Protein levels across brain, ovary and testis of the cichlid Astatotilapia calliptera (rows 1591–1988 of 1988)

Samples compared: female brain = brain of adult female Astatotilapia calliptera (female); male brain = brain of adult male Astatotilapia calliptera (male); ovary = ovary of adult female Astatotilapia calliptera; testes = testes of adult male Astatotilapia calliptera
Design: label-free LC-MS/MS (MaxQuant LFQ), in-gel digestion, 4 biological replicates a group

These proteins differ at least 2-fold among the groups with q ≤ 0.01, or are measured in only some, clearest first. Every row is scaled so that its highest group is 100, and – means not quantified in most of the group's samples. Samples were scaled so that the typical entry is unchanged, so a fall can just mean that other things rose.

| Id | Name | female brain | male brain | ovary | testes |
| --- | --- | --- | --- | --- | --- |
| cnr1 | cannabinoid receptor 1 | 56 | 100 | – | – |
| tpd52 | tumor protein D52 | – | – | 76 | 100 |
| pclob | piccolo presynaptic cytomatrix | 70 | 100 | – | – |
| ENSACLP00000027820.1 | mucin-5AC-like | 58 | 100 | – | – |
| ganc | glucosidase, alpha | – | – | 100 | 64 |
| dnai1.2 | dynein axonemal intermediate | 65 | – | – | 100 |
| ca4a | carbonic anhydrase 4-like | 59 | 100 | – | – |
| zar1 | zygote arrest 1 | – | – | 100 | 53 |
| ENSACLP00000015296.1 |  | 100 | 70 | – | – |
| TGFB1I1 | transforming growth factor b | – | – | 100 | 65 |
| ENSACLP00000033826.1 |  | – | – | 65 | 100 |
| sncgb | synuclein-like | 100 | 67 | – | – |
| slc6a9 | solute carrier family 6 memb | 100 | 64 | – | – |
| ENSACLP00000028253.1 | intercellular adhesion molecule 1-like | – | – | 65 | 100 |
| HDGFL3 | HDGF like 3 | 100 | 66 | – | – |
| atp2b2 | ATPase plasma membrane Ca2+ t | 100 | 67 | – | – |
| otc | ornithine carbamoyltransferase | – | – | 100 | 51 |
| cd82a | CD82 antigen-like | 100 | 67 | – | – |
| nrxn3b | neurexin-3b | 65 | 100 | – | – |
| rab3c | RAB3C, member RAS oncogene fa | 100 | 71 | – | – |
| fbxo41 | F-box protein 41 | 70 | 100 | – | – |
| BSN | bassoon presynaptic cytomatrix | 66 | 100 | – | – |
| cldnk | claudin-4-like | 90 | 100 | – | – |
| PCDHAC2 | protocadherin alpha-C2-like | 69 | 100 | – | – |
| gabbr2 | gamma-aminobutyric acid type | 73 | 100 | – | – |
| cryaba | alpha-crystallin A chain-lik | 100 | 61 | – | – |
| ENSACLP00000033119.1 | MTSS1-like protein | 74 | 100 | – | – |
| ak5 | adenylate kinase 5 | 65 | 100 | – | – |
| hpca | hippocalcin-like protein 1 | 100 | 70 | – | – |
| ldhbb | L-lactate dehydrogenase C chain | 100 | 69 | – | – |
| CACNA2D3 | calcium voltage-gated chann | 68 | 100 | – | – |
| syt3 | synaptotagmin 3 | 72 | 100 | – | – |
| acanb | aggrecan b | 100 | 67 | – | – |
| gucy1b1 | guanylate cyclase 1 soluble | 70 | 100 | – | – |
| CNTN1 | contactin-1a-like | 87 | 100 | – | – |
| arhgef1b | Rho guanine nucleotide exch | – | – | 100 | 72 |
| GNG4 | G protein subunit gamma 4 | 100 | 66 | – | – |
| gabrb2a | gamma-aminobutyric acid recep | 69 | 100 | – | – |
| vsnl1a | visinin-like protein 1 | 100 | 71 | – | – |
| ENSACLP00000012447.1 | versican core protein-like | 78 | 100 | – | – |
| ENSACLP00000015656.1 |  | 100 | 67 | – | – |
| fbp1a | fructose-1,6-bisphosphatase 1- | – | – | 100 | 66 |
| ANK1 | ankyrin 1, erythrocytic a | 100 | 72 | – | – |
| kif21a | kinesin family member 21A | 68 | 100 | – | – |
| cldn19 | claudin 19 | 100 | 66 | – | – |
| gng2 | G protein subunit gamma 2 | 100 | 71 | – | – |
| si:dkey-95h12.2 | galectin-3-like | – | – | 73 | 100 |
| hexa | hexosaminidase subunit alpha | – | – | 82 | 100 |
| inpp5jb | inositol polyphosphate-5-pho | 72 | 100 | – | – |
| elmo2 | engulfment and cell motility 2 | 60 | 100 | – | – |
| CAMK2B | calcium/calmodulin-dependent pr | 75 | 100 | – | – |
| serpinh1b | serpin H1-like | – | – | 100 | 78 |
| nlgn2a | neuroligin 2 | 100 | 72 | – | – |
| mbpa | myelin basic protein-like | 100 | 64 | – | – |
| pklr | pyruvate kinase PKM-like | – | – | 72 | 100 |
| ENSACLP00000029444.1 |  | 64 | 100 | 85 | – |
| gpr158a | G protein-coupled receptor 1 | 75 | 100 | – | – |
| ENSACLP00000021405.1 | alpha-internexin-like | 100 | 74 | – | – |
| eno2 | gamma-enolase | 100 | 64 | – | – |
| cntn1b | contactin 1 | 100 | 73 | – | – |
| tspan7b | tetraspanin 7 | 74 | 100 | – | – |
| tfr1a | transferrin receptor protein 1 | – | – | 71 | 100 |
| sh3gl2a | SH3 domain containing GRB2 li | 100 | 93 | – | – |
| si:dkey-256h2.1 | uncharacterized LOC | – | – | 100 | 82 |
| ENSACLP00000017291.1 | protein AHNAK2-like | 100 | 68 | – | – |
| slc6a1b | solute carrier family 6 memb | 67 | 100 | – | – |
| scg2b | secretogranin-2-like | 72 | 100 | – | – |
| atp2b4 | plasma membrane calcium-trans | 77 | 100 | – | – |
| ntrk2a | neurotrophic receptor tyrosin | 67 | 100 | – | – |
| eif4ea | eukaryotic translation initiati | – | – | 66 | 100 |
| cpne4b | copine 4 | 79 | 100 | – | – |
| camkvb | CaM kinase-like vesicle-associ | 75 | 100 | – | – |
| gpr37l1b | prosaposin receptor GPR37L1-l | 73 | 100 | – | – |
| ENSACLP00000003300.1 |  | 71 | 100 | – | – |
| yjefn3 | YjeF N-terminal domain contain | 73 | 100 | – | – |
| mpp2b | MAGUK p55 subfamily member 2-li | 81 | 100 | – | – |
| slc6a5 | solute carrier family 6 member | 100 | 74 | – | – |
| fam49al | protein FAM49A-like | 75 | 100 | – | – |
| cadm4 | cell adhesion molecule 4 | 100 | 75 | – | – |
| slc4a10a | solute carrier family 4 mem | 78 | 100 | – | – |
| gpm6aa | glycoprotein M6A | 100 | 76 | – | – |
| ENSACLP00000015810.1 | brevican core protein-like | 100 | 77 | – | – |
| ENSACLP00000008378.1 | rap guanine nucleotide exchange factor 4-like | 76 | 100 | – | – |
| ANK2 | ankyrin 2 | 73 | 100 | – | – |
| mesd | mesoderm development LRP chaperon | – | – | 100 | 85 |
| ENSACLP00000007982.1 | prolyl endopeptidase-like | – | – | 72 | 100 |
| ENSACLP00000029752.1 |  | 100 | 76 | – | – |
| opcml | opioid-binding protein/cell adh | 77 | 100 | – | – |
| tppp2 | tubulin polymerization-promoti | 100 | 78 | – | – |
| PAK3 | serine/threonine-protein kinas | 79 | 100 | – | – |
| zgc:109889 | wiskott-Aldrich syndrome p | 86 | 100 | – | – |
| napbb | beta-soluble NSF attachment pro | 100 | 79 | – | – |
| slc22a23 | solute carrier family 22 me | 78 | 100 | – | – |
| map6a | microtubule associated protein | 77 | 100 | – | – |
| RAC3 | ras-related C3 botulinum toxin | 100 | 75 | – | – |
| ENSACLP00000036176.1 |  | 78 | 100 | – | – |
| ENSACLP00000008823.1 |  | 81 | 100 | – | – |
| DPP10 | dipeptidyl peptidase like 10 | 75 | 94 | 100 | – |
| zpr1 | ZPR1 zinc finger | – | – | 100 | 76 |
| ENSACLP00000015649.1 |  | 74 | 88 | – | 100 |
| hepacama | hepatic and glial cell adhe | 78 | 100 | – | – |
| grm3 | glutamate receptor, metabotropi | 75 | 100 | – | – |
| slc8a2b | sodium/calcium exchanger 2-lik | 100 | 80 | – | – |
| ATP1B2 | sodium/potassium-transporti | 83 | 100 | – | – |
| rnasekb | ribonuclease, RNase K b | 82 | 100 | – | – |
| pon1 | serum paraoxonase/arylesterase | – | – | 100 | 80 |
| pcsk1 | proprotein convertase subtilis | 79 | 100 | – | – |
| TAGLN3 | transgelin 3 | 100 | 81 | – | – |
| stxbp6l | syntaxin-binding protein 6- | 96 | 100 | – | – |
| stxbp5l | syntaxin binding protein 5 | 83 | 100 | – | – |
| crp1 | pentraxin fusion protein-like | 100 | 81 | – | – |
| tmem163a | transmembrane protein 163-l | 81 | 100 | – | – |
| camk1a | calcium/calmodulin-dependent | 84 | 100 | – | – |
| NPTX1 | neuronal pentraxin-1-like | 75 | 100 | – | – |
| ENSACLP00000036506.1 | protein kinase C delta | 86 | 100 | 81 | – |
| ppfia3 | liprin-alpha-3-like | 79 | 100 | – | – |
| cspg5a | chondroitin sulfate proteogl | 80 | 100 | – | – |
| cpe | carboxypeptidase E | 100 | 80 | – | – |
| dpp6a | dipeptidyl peptidase like 6 | 77 | 100 | – | – |
| PLXNA1 | plexin A1 | 84 | 100 | – | – |
| ENSACLP00000037532.1 |  | 82 | 100 | – | – |
| igf2bp3 | insulin like growth factor 2 | – | – | 100 | 77 |
| cycsb | cytochrome c-b | – | – | 100 | 81 |
| faah2b | fatty acid amide hydrolase 2 | 83 | 100 | – | – |
| ncalda | neurocalcin-delta A | 89 | 100 | – | – |
| ENSACLP00000005527.1 | spectrin beta chain, non-erythrocytic 4-like | 100 | 84 | – | – |
| mgll | monoglyceride lipase | 84 | 100 | – | – |
| gdap1 | ganglioside induced differenti | 100 | 84 | – | – |
| abhd11 | abhydrolase domain containing | 100 | 93 | – | – |
| ENSACLP00000028058.1 |  | – | – | 100 | 79 |
| gpm6bb | glycoprotein M6B | 100 | 82 | – | – |
| mal2 | mal, T cell differentiation prote | 100 | 80 | – | – |
| ENSACLP00000001056.1 | calcium/calmodulin-dependent protein kinase type I | 80 | 100 | – | – |
| PLCB1 | phospholipase C beta 1 | 100 | 89 | 80 | – |
| mov10b.1 | putative helicase mov-10-B | – | – | 83 | 100 |
| synm | synemin | 100 | 85 | – | – |
| agap3 | arf-GAP with GTPase, ANK repe | 100 | 86 | – | – |
| hrasb | HRas proto-oncogene, GTPase | 93 | 100 | – | – |
| FABP2 | fatty acid-binding protein, int | 93 | 100 | 81 | – |
| atp1b2b | sodium/potassium-transportin | 100 | 86 | – | – |
| cdc42bpab | CDC42 binding protein kin | 95 | 100 | – | – |
| scn2b | sodium voltage-gated channel b | 84 | 100 | – | – |
| hsd3b7 | hydroxy-delta-5-steroid dehydro | – | 94 | – | 100 |
| SYN3 | synapsin III | 87 | 100 | – | – |
| ENSACLP00000030316.1 | uncharacterized LOC113014090 | 100 | 89 | – | – |
| fbln1 | fibulin 1 | – | – | 100 | 85 |
| ENSACLP00000038633.1 | retinol dehydrogenase 7-like | – | – | 100 | 86 |
| slc12a5a | solute carrier family 12 membe | 84 | 100 | – | – |
| clvs2 | clavesin 2 | 100 | 84 | – | – |
| stxbp5b | syntaxin-binding protein 5- | 85 | 100 | – | – |
| ENSACLP00000033508.1 | serine/threonine-protein phosphatase 2B catalytic | 100 | 87 | – | – |
| astn1 | astrotactin 1 | 88 | 100 | – | – |
| akr1b1.1 | aldose reductase-like | – | – | 100 | 85 |
| glipr2l | GLI pathogenesis related 2 | 97 | 100 | – | – |
| zgc:56622 | aldose reductase-like | – | – | 85 | 100 |
| stx1a | syntaxin-1A-like | 100 | 84 | – | – |
| ppm1h | protein phosphatase 1H-like | 87 | 100 | – | – |
| SRCIN1 | SRC kinase signaling inhibitor | 87 | 100 | – | – |
| kcnc3b | potassium voltage-gated chann | 87 | 100 | – | – |
| LAMP5 | lysosomal associated membrane pr | 85 | 100 | – | – |
| IGLON5 | IgLON family member 5 | 89 | 100 | – | – |
| ENSACLP00000013396.1 |  | 100 | 88 | – | – |
| mical3a | microtubule associated monoox | 86 | 100 | – | – |
| dnajc6 | DnaJ (Hsp40) homolog, subfami | 88 | 100 | – | – |
| nrxn3a | neurexin 3a | 86 | 100 | – | – |
| si:dkey-178k16.1 | band 4.1-like prote | 87 | 100 | – | – |
| rbpms2a | RNA binding protein, mRNA proce | – | – | 100 | 86 |
| dpysl4 | dihydropyrimidinase-related prot | 87 | 100 | – | – |
| gnmt | glycine N-methyltransferase | – | – | 96 | 100 |
| si:ch73-62l21.1 | calcium/calmodulin-de | 87 | 100 | – | – |
| gnb1b | guanine nucleotide-binding pro | 95 | 100 | – | – |
| ENSACLP00000006826.1 |  | 100 | 87 | – | – |
| ADAM23 | ADAM metallopeptidase domain | 100 | 88 | – | – |
| ENSACLP00000037229.1 | ankyrin 3 | 89 | 100 | – | – |
| acsbg1 | acyl-CoA synthetase bubblegum | 100 | 90 | – | – |
| zgc:113337 | OX-2 membrane glycoprotei | 89 | 100 | – | – |
| dnm1b | dynamin-1-like | 89 | 100 | – | – |
| cpeb1b | cytoplasmic polyadenylation elem | – | – | 100 | 88 |
| GNAZ | G protein subunit alpha z | 100 | 97 | – | – |
| slc2a3a | solute carrier family 2, faci | 100 | 90 | – | – |
| cx43 | connexin 43 | 100 | 88 | – | – |
| ENSACLP00000022299.1 | diacylglycerol kinase iota | 89 | 100 | – | – |
| zgc:114181 | cytosolic non-specific dipe | 100 | 89 | – | – |
| diras1b | GTP-binding protein Di-Ras1 | 100 | 91 | – | – |
| pabpc1l | embryonic polyadenylate-bindi | – | – | 100 | 88 |
| DNM3 | dynamin-3-like | 90 | 100 | – | – |
| gpc1a | glypican-1-like | 92 | 100 | – | – |
| atp1b3a | sodium/potassium-transporti | 91 | 100 | – | – |
| RAB37 | ras-related protein Rab-37-lik | 91 | 100 | – | – |
| rab3b | ras-related protein Rab-3B-li | 100 | 90 | – | – |
| crmp1 | dihydropyrimidinase-related pr | 100 | 92 | – | – |
| RAP1GAP | RAP1 GTPase activating protein | 91 | 100 | – | – |
| map1sb | microtubule-associated prote | 91 | 100 | – | – |
| cacna2d2b | voltage-dependent calcium | 100 | 90 | – | – |
| coro2bb | coronin 2B | 92 | 100 | – | – |
| plp1a | myelin proteolipid protein-like | 100 | 91 | – | – |
| ENSACLP00000004351.1 | golgin subfamily B member 1-like | 100 | 91 | – | – |
| fam171a2b | family with sequence similar | 93 | 100 | – | – |
| ttyh1 | tweety family member 1 | 92 | 100 | – | – |
| slc32a1 | solute carrier family 32 member | 100 | 91 | – | – |
| slc7a14a | solute carrier family 7 mem | 92 | 100 | – | – |
| atp1b3b | sodium/potassium-transporting ATPa | 100 | 92 | – | – |
| sbf1 | SET binding factor 1 | 92 | 100 | – | – |
| stxbp1a | syntaxin binding protein 1 | 92 | 100 | – | – |
| nfasca | neurofascin | 93 | 100 | – | – |
| GLUL | glutamine synthetase-like | 92 | 100 | – | – |
| vamp2 | vesicle-associated membrane p | 100 | 92 | – | – |
| ncanb | neurocan | 100 | 94 | – | – |
| TPPP | tubulin polymerization promotin | 100 | 92 | – | – |
| gng3 | guanine nucleotide binding pro | 100 | 92 | – | – |
| camk2d2 | calcium/calmodulin-dependent | 100 | 92 | – | – |
| ENSACLP00000020091.1 |  | 94 | 100 | – | – |
| mapk10 | mitogen-activated protein kina | 94 | 100 | – | – |
| gnai2b | G protein subunit alpha i2 | 100 | 93 | – | – |
| gas7a | growth arrest-specific 7a | 100 | 93 | – | – |
| RAB3A | RAB3A, member RAS oncogene fa | 100 | 94 | – | – |
| sept5b | septin-5-like | 100 | 93 | – | – |
| cadm2a | cell adhesion molecule 2-lik | 100 | 94 | – | – |
| syngr3a | synaptogyrin 3 | 100 | 94 | – | – |
| sez6l2 | seizure related 6 homolog like | 94 | 100 | – | – |
| ppp2r5b | protein phosphatase 2 regulat | 95 | 100 | – | – |
| PRKCE | protein kinase C epsilon type-li | 95 | 100 | – | – |
| asap1b | ArfGAP with SH3 domain, ankyr | 96 | 100 | – | – |
| ENSACLP00000040187.1 |  | 95 | 100 | – | – |
| plcxd3 | phosphatidylinositol specific | 100 | 95 | – | – |
| amph | amphiphysin | 95 | 100 | – | – |
| phf24 | PHD finger protein 24 | 100 | 95 | – | – |
| arrb1 | beta-arrestin-1 | 95 | 100 | – | – |
| ampd2b | AMP deaminase 2-like | 100 | 98 | – | – |
| cd226 | CD226 molecule | 96 | 100 | – | – |
| rhbg | ammonium transporter Rh type B | 96 | 100 | – | – |
| KIF5C | kinesin family member 5C | 100 | 96 | – | – |
| rgs17 | regulator of G-protein signali | 100 | 96 | – | – |
| FABP7 | fatty acid binding protein 7 | 100 | 96 | – | – |
| camk2b2 | calcium/calmodulin-dependen | 96 | 100 | – | – |
| si:ch211-215c18.3 |  | 96 | 100 | – | – |
| ENSACLP00000008851.1 | ADP-ribosyl cyclase/cyclic ADP-ribose hydrolase 1 | 97 | 100 | – | – |
| cpt1ab | carnitine O-palmitoyltransfera | 96 | 100 | – | – |
| syt12 | synaptotagmin 12 | 100 | 96 | – | – |
| inpp4aa | inositol polyphosphate-4-pho | 100 | 97 | – | – |
| mag | myelin associated glycoprotein | 97 | 100 | – | – |
| LSAMP | limbic system associated membr | 97 | 100 | – | – |
| glula | glutamine synthetase | 100 | 98 | – | – |
| tprg1l | tumor protein p63 regulated | 98 | 100 | – | – |
| lgi2a | leucine rich repeat LGI family | 100 | 98 | – | – |
| SIPA1 | signal-induced proliferation-a | 98 | 100 | – | – |
| prune2 | protein prune homolog 2-like | 100 | 98 | – | – |
| fsd1 | fibronectin type III and SPRY do | 100 | 98 | – | – |
| gpm6ab | neuronal membrane glycoprotein M | 98 | 100 | – | – |
| slc6a11b | solute carrier family 6 mem | 98 | 100 | – | – |
| ENSACLP00000038212.1 | solute carrier family 8 member A1 | 98 | 100 | – | – |
| ENSACLP00000037542.1 |  | 98 | 100 | – | – |
| purab | transcriptional activator prote | 100 | 99 | – | – |
| dip2a | disco interacting protein 2 ho | 100 | 99 | – | – |
| map1aa | microtubule-associated protein | 99 | 100 | – | – |
| ppm1e | protein phosphatase, Mg2+/Mn2+ | 99 | 100 | – | – |
| gnb5a | G protein subunit beta 5 | 99 | 100 | – | – |
| trim2b | tripartite motif-containing p | 99 | 100 | – | – |
| syn1 | synapsin I | 100 | 99 | – | – |
| zgc:91860 | KIAA0513 ortholog | 100 | 100 | – | – |
| atl1 | atlastin GTPase 1 | 100 | 99 | – | – |
| ENSACLP00000006796.1 |  | 99 | 100 | – | – |
| dlg4a | disks large homolog 4-like | 99 | 100 | – | – |
| lin7a | lin-7 homolog A, crumbs cell | 99 | 100 | – | – |
| ENSACLP00000018999.1 | B-cadherin-like | – | – | 100 | 99 |
| acot7 | acyl-CoA thioesterase 7 | 99 | 100 | – | – |
| dmtn | dematin actin binding protein | 100 | 100 | – | – |
| SLC17A6 | solute carrier family 17 mem | 100 | 100 | – | – |
| ENSACLP00000004784.1 | calcium/calmodulin-dependent protein kinase type | 100 | 100 | – | – |
| hormad1 | HORMA domain containing 1 | – | – | – | 100 |
| efhc2 | EF-hand domain containing 2 | – | – | – | 100 |
| wdr78 | WD repeat-containing protein 7 | – | – | – | 100 |
| mcm5 | minichromosome maintenance compl | – | – | – | 100 |
| ENSACLP00000013937.1 |  | – | – | – | 100 |
| ENSACLP00000005935.1 |  | – | – | – | 100 |
| rcc2 | regulator of chromosome condens | – | – | – | 100 |
| efhc1 | EF-hand domain containing 1 | – | – | – | 100 |
| tekt1 | tektin 1 | – | – | – | 100 |
| arl9 | ADP ribosylation factor like GTPas | – | – | – | 100 |
| dnali1 | dynein axonemal light interme | – | – | – | 100 |
| sts | steroid sulfatase (microsomal), | – | – | – | 100 |
| cldn11a | claudin 11 | – | – | – | 100 |
| zpax1 | uncharacterized LOC113006940 | – | – | 100 | – |
| ENSACLP00000029333.1 |  | – | – | – | 100 |
| ENSACLP00000036755.1 |  | – | – | – | 100 |
| ltc4s | leukotriene C4 synthase | – | – | – | 100 |
| sh3gl1a | endophilin-A2-like | – | – | – | 100 |
| trip13 | thyroid hormone receptor int | – | – | – | 100 |
| hdac6 | histone deacetylase 6 | – | – | – | 100 |
| cfap52 | cilia and flagella associated | – | – | – | 100 |
| zgc:172182 |  | – | – | – | 100 |
| trmt6 | tRNA methyltransferase 6 | – | – | – | 100 |
| odf3b | outer dense fiber protein 3-lik | – | – | – | 100 |
| gne | glucosamine (UDP-N-acetyl)-2-epi | – | – | – | 100 |
| ENSACLP00000010585.1 | paralemmin-1-like | – | – | – | 100 |
| vldlr | very low density lipoprotein re | – | – | 100 | – |
| iqgap2 | IQ motif containing GTPase ac | – | – | – | 100 |
| myh7ba | myosin, heavy chain 7B, cardi | – | 100 | – | – |
| ENSACLP00000008991.1 | placenta-specific gene 8 protein-like | – | – | – | 100 |
| ENSACLP00000027096.1 |  | – | – | – | 100 |
| enkur | enkurin, TRPC channel interac | – | – | – | 100 |
| capn5a | calpain-5-like | – | – | – | 100 |
| mcm2 | minichromosome maintenance compl | – | – | – | 100 |
| CYP19A1 | brain aromatase-like | – | – | – | 100 |
| tekt2 | tektin 2 | – | – | – | 100 |
| DNAI3 | WD repeat domain 63 | – | – | – | 100 |
| si:ch211-106j24.1 | aminopeptidase N-li | – | – | – | 100 |
| si:dkey-71b5.7 | regulatory subunit o | – | – | – | 100 |
| ENSACLP00000002936.1 | protein argonaute-3-like | – | – | – | 100 |
| DNAH10 | dynein axonemal heavy chain | – | – | – | 100 |
| rnf17 | ring finger protein 17 | – | – | – | 100 |
| hexb | hexosaminidase subunit beta | – | – | – | 100 |
| ENSACLP00000003222.1 | low-density lipoprotein receptor-related protein 2 | – | – | 100 | – |
| pds5b | PDS5 cohesin associated facto | – | – | – | 100 |
| mcm6 | minichromosome maintenance com | – | – | – | 100 |
| tdrd7a | tudor domain-containing prote | – | – | – | 100 |
| mcm7 | minichromosome maintenance comp | – | – | – | 100 |
| dnmt1 | DNA (cytosine-5-)-methyltransfe | – | – | – | 100 |
| hgd | homogentisate 1,2-dioxygenase | – | – | – | 100 |
| smc1b | structural maintenance of chrom | – | – | – | 100 |
| wdhd1 | WD repeat and HMG-box DNA binding | – | – | – | 100 |
| ttc25 | tetratricopeptide repeat domain | – | – | – | 100 |
| ENSACLP00000021066.1 | ribonucleoside-diphosphate reductase subunit M2 | – | – | – | 100 |
| spag6 | sperm associated antigen 6 | – | – | – | 100 |
| ENSACLP00000036081.1 | cilia- and flagella-associated protein 157-like | – | – | – | 100 |
| ddx43 | DEAD-box helicase 43 | – | – | – | 100 |
| zgc:193690 | ATP-dependent RNA helicase | – | – | – | 100 |
| mre11a | MRE11 homolog, double strand | – | – | – | 100 |
| rpa1 | replication protein A1 | – | – | – | 100 |
| mcmbp | minichromosome maintenance compl | – | – | – | 100 |
| ccdc114 | coiled-coil domain containin | – | – | – | 100 |
| trmt61a | tRNA methyltransferase 61A | – | – | – | 100 |
| dazap1 | DAZ associated protein 1 | – | – | – | 100 |
| ENSACLP00000028918.1 |  | – | – | 100 | – |
| nup58 | nucleoporin 58 | – | – | – | 100 |
| hsd11b2 | corticosteroid 11-beta-dehydr | – | – | – | 100 |
| ENSACLP00000002951.1 |  | – | – | 100 | – |
| ropn1l | rhophilin associated tail pro | – | – | – | 100 |
| rraga | ras-related GTP-binding protei | – | – | – | 100 |
| adad2 | adenosine deaminase domain-co | – | – | – | 100 |
| ENSACLP00000039387.1 | galectin-3-like | – | – | 100 | – |
| stx7l | syntaxin 7 | – | – | – | 100 |
| eogt | EGF domain specific O-linked N- | – | – | – | 100 |
| scarb1 | scavenger receptor class B membe | – | – | 100 | – |
| nme7 | NME/NM23 family member 7 | – | – | – | 100 |
| prg4b | proteoglycan 4-like | – | – | 100 | – |
| nme5 | NME/NM23 family member 5 | – | – | – | 100 |
| hsd17b1 | hydroxysteroid (17-beta) dehydr | – | – | 100 | – |
| ENSACLP00000013232.1 | low choriolytic enzyme-like | – | – | 100 | – |
| dnajb13 | DnaJ heat shock protein fam | – | – | – | 100 |
| ENSACLP00000012839.1 |  | – | – | – | 100 |
| tyms | thymidylate synthetase | – | – | – | 100 |
| tor1 | torsin-1A-like | – | – | – | 100 |
| sar1ab | GTP-binding protein SAR1b-li | – | – | – | 100 |
| seta | SET nuclear proto-oncogene a | – | – | – | 100 |
| uts2r2 | 2-oxoglutarate and iron depend | – | – | – | 100 |
| zp3f.2 | zona pellucida glycoprotein | – | – | 100 | – |
| rpa3 | replication protein A3 | – | – | – | 100 |
| tmed3 | transmembrane emp24 domain-cont | – | – | – | 100 |
| ITIH3 | inter-alpha-trypsin inhibitor h | – | – | 100 | – |
| ENSACLP00000004293.1 |  | – | – | – | 100 |
| ENSACLP00000008703.1 | inositol monophosphatase 1-like | – | – | 100 | – |
| ENSACLP00000010805.1 |  | – | – | – | 100 |
| ENSACLP00000004189.1 | survival motor neuron protein-like | – | – | – | 100 |
| ash1l | leucine rich repeat containing | – | – | – | 100 |
| rsph9 | radial spoke head component 9 | – | – | – | 100 |
| ca12 | carbonic anhydrase XII | – | – | – | 100 |
| ENSACLP00000022682.1 |  | – | – | – | 100 |
| ccdc105 | coiled-coil domain containin | – | – | – | 100 |
| ENSACLP00000006123.1 |  | – | – | – | 100 |
| ENSACLP00000006229.1 | speriolin-like protein | – | – | – | 100 |
| trmt1 | tRNA methyltransferase 1 | – | – | – | 100 |
| stmn1b | stathmin-like | – | – | – | 100 |
| rsph4a | radial spoke head protein 6 hom | – | – | – | 100 |
| vrk3 | VRK serine/threonine kinase 3 | – | – | – | 100 |
| amh | anti-Mullerian hormone | – | – | – | 100 |
| rbm46 | RNA binding motif protein 46 | – | – | – | 100 |
| ptbp1a | polypyrimidine tract binding | – | – | – | 100 |
| stom | erythrocyte band 7 integral mem | – | – | – | 100 |
| lama5 | laminin, alpha 5 | – | – | – | 100 |
| fkbp9 | FKBP prolyl isomerase 9 | – | – | – | 100 |
| ENSACLP00000019937.1 |  | – | – | – | 100 |
| cfap20 | cilia and flagella associate | – | – | – | 100 |
| ENSACLP00000035910.1 |  | – | – | – | 100 |
| ENSACLP00000039231.1 |  | – | – | – | 100 |
| ENSACLP00000012425.1 |  | – | – | – | 100 |
| ENSACLP00000039993.1 | cystatin-B-like | – | – | 100 | – |
| ENSACLP00000036809.1 | cholesterol 24-hydroxylase-like | – | – | – | 100 |
| acsl5 | acyl-CoA synthetase long chain f | – | – | 100 | – |
| ENSACLP00000037791.1 |  | – | – | – | 100 |
| mlf1 | myeloid leukemia factor 1 | – | – | – | 100 |
| RSPH1 | radial spoke head component 1 | – | – | – | 100 |
| cfap161 | cilia and flagella associate | – | – | – | 100 |
| ENSACLP00000025040.1 |  | – | – | – | 100 |
| ENSACLP00000018709.1 |  | – | – | – | 100 |
| peli2 | E3 ubiquitin-protein ligase pe | – | – | – | 100 |
| prpf18 | pre-mRNA processing factor 18 | – | – | – | 100 |
| yme1l1b | ATP-dependent zinc metallop | – | – | – | 100 |